Human post-mortem middle temporal cortex grey matter in early- and late-onset Alzheimer's disease and age-matched controls (rows 1–164 of 328)

Grey matter was laser-microdissected from frozen post-mortem middle temporal lobe of people with early-onset Alzheimer's disease (onset group aged 56–70 at death), late-onset Alzheimer's disease (85–96), and cognitively unimpaired donors matched to each age band. Alzheimer's disease is marked by extracellular amyloid-beta plaques, cut from the amyloid precursor protein, and by tangles of hyperphosphorylated tau. The spectral library used for quantification included custom entries for amyloid-beta fragments, which ordinary tryptic searches miss.

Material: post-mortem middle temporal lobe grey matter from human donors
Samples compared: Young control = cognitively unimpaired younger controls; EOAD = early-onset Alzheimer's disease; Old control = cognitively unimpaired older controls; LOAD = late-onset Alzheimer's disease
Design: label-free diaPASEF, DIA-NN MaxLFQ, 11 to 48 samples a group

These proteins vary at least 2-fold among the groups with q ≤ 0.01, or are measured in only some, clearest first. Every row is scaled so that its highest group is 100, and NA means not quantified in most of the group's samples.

gene	protein	Young control	EOAD	Old control	LOAD
ICAM1	Intercellular adhesion molecule 1	22	100	29	82
UNC13D	Protein unc-13 homolog D	14	100	25	87
ESD	S-formylglutathione hydrolase	25	100	25	40
PRDX6	Peroxiredoxin-6	22	100	20	39
HTRA1	Serine protease HTRA1	35	100	34	61
DBI	Acyl-CoA-binding protein	18	100	16	28
SMOC1	SPARC-related modular calcium-binding protein 1	26	100	39	70
FAH	Fumarylacetoacetase	21	100	23	43
BDH2	Dehydrogenase/reductase SDR family member 6	25	100	34	72
SYT12	Synaptotagmin-12	100	45	91	52
RPH3A	Rabphilin-3A	100	37	89	44
NCOR1	Nuclear receptor corepressor 1	18	100	25	70
ENO1	Alpha-enolase	21	100	26	56
CD44	CD44 antigen	17	87	27	100
GFAP	Glial fibrillary acidic protein	22	100	39	80
UBC	Isoform of P0CG48, Ubiquitin C	38	100	35	65
APP	Amyloid-beta precursor protein	40	100	42	82
MESD	LRP chaperone MESD	24	100	26	67
ISOC1	Isochorismatase domain-containing protein 1	26	100	38	60
AKR1B1	Aldo-keto reductase family 1 member B1	18	100	21	40
SOD1	Superoxide dismutase [Cu-Zn]	27	100	27	40
LGALS3	Galectin-3	20	100	38	79
SQSTM1	Sequestosome-1	37	100	36	63
ASRGL1	Isoaspartyl peptidase/L-asparaginase	27	100	34	58
LAP3	Cytosol aminopeptidase	23	100	31	62
PNPO	Pyridoxine-5'-phosphate oxidase	21	100	36	74
IDH1	Isocitrate dehydrogenase [NADP] cytoplasmic	30	100	33	50
APCS	Serum amyloid P-component	28	100	28	77
GRB2	Growth factor receptor-bound protein 2	18	100	49	70
CAPG	Macrophage-capping protein	23	100	36	73
MAPT	Microtubule-associated protein tau	43	100	39	66
PRDX1	Peroxiredoxin-1	37	100	43	71
GMPR	GMP reductase 1	25	100	30	91
BBOX1	Gamma-butyrobetaine dioxygenase	37	100	46	90
CPNE3	Copine-3	30	100	26	56
CA2	Carbonic anhydrase 2	32	100	25	46
MSN	Moesin	37	100	38	74
NUTF2	Nuclear transport factor 2	25	100	29	42
GSTP1	Glutathione S-transferase P	41	100	36	52
HSPB1	Heat shock protein beta-1	46	100	44	80
HDGF	Hepatoma-derived growth factor	34	100	48	60
PHYHD1	Phytanoyl-CoA dioxygenase domain-containing protein 1	29	100	28	65
TPPP3	Tubulin polymerization-promoting protein family member 3	31	100	32	59
CSTB	Cystatin-B	24	100	23	47
PARK7	Parkinson disease protein 7	27	100	27	34
RIDA	2-iminobutanoate/2-iminopropanoate deaminase	27	100	22	27
MIF	Macrophage migration inhibitory factor	29	100	23	41
PGM1	Phosphoglucomutase-1	38	100	38	51
FHL1	Four and a half LIM domains protein 1	34	100	39	84
NPTX2	Neuronal pentraxin-2	79	30	100	39
PPA1	Inorganic pyrophosphatase	21	100	25	52
FTL	Ferritin light chain	42	100	40	70
SH3BGRL	Adapter SH3BGRL	22	100	39	51
OLFM3	Noelin-3	100	43	92	58
PTGR1	Prostaglandin reductase 1	32	100	31	49
SRI	Sorcin	27	100	29	44
HINT1	Adenosine 5'-monophosphoramidase HINT1	15	100	28	59
PSME2	Proteasome activator complex subunit 2	46	100	57	84
TALDO1	Transaldolase	36	100	36	45
PCMT1	Protein-L-isoaspartate(D-aspartate) O-methyltransferase	27	100	30	48
OLFM1	Noelin	100	48	92	55
CRABP1	Cellular retinoic acid-binding protein 1	47	100	28	57
FABP5	Fatty acid-binding protein 5	20	100	21	26
QPRT	Nicotinate-nucleotide pyrophosphorylase [carboxylating]	27	100	42	83
ALB	Albumin	40	100	28	52
SOD3	Extracellular superoxide dismutase [Cu-Zn]	41	100	45	71
CTSB	Cathepsin B	38	100	66	93
GLO1	Lactoylglutathione lyase	26	100	36	48
C4A	Isoform of P0C0L4, Complement C4-A	41	99	40	100
GRHPR	Glyoxylate reductase/hydroxypyruvate reductase	37	100	45	63
MTAP	S-methyl-5'-thioadenosine phosphorylase	23	100	26	49
SUMO2	Small ubiquitin-related modifier 2	21	100	30	50
RDX	Radixin	55	100	39	65
NUDT5	ADP-sugar pyrophosphatase	30	100	49	73
EZR	Ezrin	39	100	45	76
LHPP	Phospholysine phosphohistidine inorganic pyrophosphate phosphatase	39	100	48	75
STIP1	Stress-induced-phosphoprotein 1	31	100	51	74
PGD	6-phosphogluconate dehydrogenase, decarboxylating	43	100	45	60
ACTN2	Alpha-actinin-2	100	48	99	61
FGF1	Fibroblast growth factor 1	36	100	35	80
ALDH9A1	4-trimethylaminobutyraldehyde dehydrogenase	41	100	53	78
CUTA	Protein CutA	27	100	42	62
PLCD1	1-phosphatidylinositol 4,5-bisphosphate phosphodiesterase delta-1	41	100	45	77
ITPKB	Inositol-trisphosphate 3-kinase B	41	100	48	87
GPT	Alanine aminotransferase 1	34	100	44	66
TANGO2	Transport and Golgi organization protein 2 homolog	33	100	47	78
HEBP2	Heme-binding protein 2	33	100	36	67
CNN3	Calponin-3	43	100	55	85
PRDX2	Peroxiredoxin-2	39	100	48	68
ADH5	Alcohol dehydrogenase class-3	41	100	55	75
SELENBP1	Methanethiol oxidase	41	100	46	57
VWA5A	von Willebrand factor A domain-containing protein 5A	49	100	64	93
LACTB2	Endoribonuclease LACTB2	35	100	51	73
HPRT1	Hypoxanthine-guanine phosphoribosyltransferase	25	100	31	49
IMPA1	Inositol monophosphatase 1	42	100	40	61
ACAT2	Acetyl-CoA acetyltransferase, cytosolic	39	100	49	81
LZIC	Protein LZIC	45	100	53	73
AKR7A2	Aflatoxin B1 aldehyde reductase member 2	41	100	49	75
CALB2	Calretinin	31	100	36	51
DDAH2	Putative hydrolase DDAH2	46	100	55	81
TF	Serotransferrin	48	100	35	47
VIM	Vimentin	41	100	43	81
COL25A1	Collagen alpha-1(XXV) chain	NA	100	NA	42
GNPDA1	Glucosamine-6-phosphate deaminase 1	37	100	68	89
PFAS	Phosphoribosylformylglycinamidine synthase	37	100	49	66
HSPB6	Heat shock protein beta-6	40	100	41	62
NIF3L1	NIF3-like protein 1	40	100	58	74
PNP	Purine nucleoside phosphorylase	43	100	37	65
HIBADH	3-hydroxyisobutyrate dehydrogenase, mitochondrial	38	100	45	58
PADI2	Protein-arginine deiminase type-2	48	100	48	88
RENBP	N-acylglucosamine 2-epimerase	43	100	55	89
AKR7A3	Aldo-keto reductase family 7 member A3	40	100	42	61
HDHD2	Haloacid dehalogenase-like hydrolase domain-containing protein 2	43	100	52	66
METTL26	Methyltransferase-like 26	39	100	43	61
PFN1	Profilin-1	36	100	39	61
ISYNA1	Inositol-3-phosphate synthase 1	38	100	52	82
PCBD1	Pterin-4-alpha-carbinolamine dehydratase	33	100	55	96
NQO1	NAD(P)H dehydrogenase [quinone] 1	43	100	38	64
PPA2	Inorganic pyrophosphatase 2, mitochondrial	29	100	39	61
MPI	Mannose-6-phosphate isomerase	40	100	46	67
ARRB1	Beta-arrestin-1	45	100	55	86
PUDP	Pseudouridine-5'-phosphatase	31	100	42	64
ATOX1	Copper transport protein ATOX1	37	100	45	61
IGHG2	Immunoglobulin heavy constant gamma 2	33	100	34	65
GPNMB	Isoform of Q14956, Glycoprotein nmb	31	93	42	100
S100A13	Protein S100-A13	44	100	42	62
CMBL	Carboxymethylenebutenolidase homolog	50	100	45	70
SORD	Sorbitol dehydrogenase	44	100	46	79
FAHD2A	Oxaloacetate tautomerase FAHD2A, mitochondrial	36	100	34	60
ANO6	Anoctamin-6	44	100	53	81
TNC	Tenascin	27	85	28	100
GLOD4	Glyoxalase domain-containing protein 4	30	100	40	61
GNPDA2	Glucosamine-6-phosphate deaminase 2	40	100	62	91
BLVRB	Flavin reductase (NADPH)	41	100	42	80
PPIA	Peptidyl-prolyl cis-trans isomerase A	30	100	25	63
CSRP1	Cysteine and glycine-rich protein 1	45	100	46	86
PRKG1	cGMP-dependent protein kinase 1	43	100	54	86
PEA15	Astrocytic phosphoprotein PEA-15	51	100	48	68
NIT2	Omega-amidase NIT2	37	100	30	41
PDLIM4	PDZ and LIM domain protein 4	47	94	57	100
SCIN	Scinderin	74	100	41	82
ANXA11	Annexin A11	58	100	42	57
VAT1L	Synaptic vesicle membrane protein VAT-1 homolog-like	41	100	65	95
BUB3	Mitotic checkpoint protein BUB3	49	100	62	85
GYG1	Glycogenin-1	40	100	46	84
CD109	CD109 antigen	47	100	56	88
NRN1	Neuritin	87	44	100	56
HADH	Hydroxyacyl-coenzyme A dehydrogenase, mitochondrial	41	100	47	73
PGM3	Phosphoacetylglucosamine mutase	48	100	50	72
ERH	Enhancer of rudimentary homolog	43	100	89	100
GALM	Galactose mutarotase	42	100	53	72
PSME1	Proteasome activator complex subunit 1	48	100	57	80
THTPA	Thiamine-triphosphatase	37	100	56	77
LGALS9	Galectin-9	48	100	48	89
VAT1	Synaptic vesicle membrane protein VAT-1 homolog	49	100	59	89
FN3KRP	Ketosamine-3-kinase	47	100	50	78
ACAA1	3-ketoacyl-CoA thiolase, peroxisomal	45	100	52	80
GSS	Glutathione synthetase	36	100	48	66
ETHE1	Persulfide dioxygenase ETHE1, mitochondrial	37	100	52	65
DNPH1	5-hydroxymethyl-dUMP N-hydrolase	24	100	38	59
FABP3	Fatty acid-binding protein, heart	36	100	32	32
LCMT1	Leucine carboxyl methyltransferase 1	46	100	53	75
AHCY	Adenosylhomocysteinase	41	100	46	61
GGCT	Gamma-glutamylcyclotransferase	NA	100	NA	42

Reactive glia and inflammation markers such as GFAP, ICAM1, LGALS3 and CD44, and the plaque-associated SMOC1 and serum amyloid P component, rise in both disease groups, while the synaptic vesicle proteins rabphilin-3A and synaptotagmin-12 are lowest in early-onset disease. The controls were clinically unimpaired, but amyloid-beta was found in roughly half of the cognitively unimpaired elderly controls, so some may have had preclinical pathology.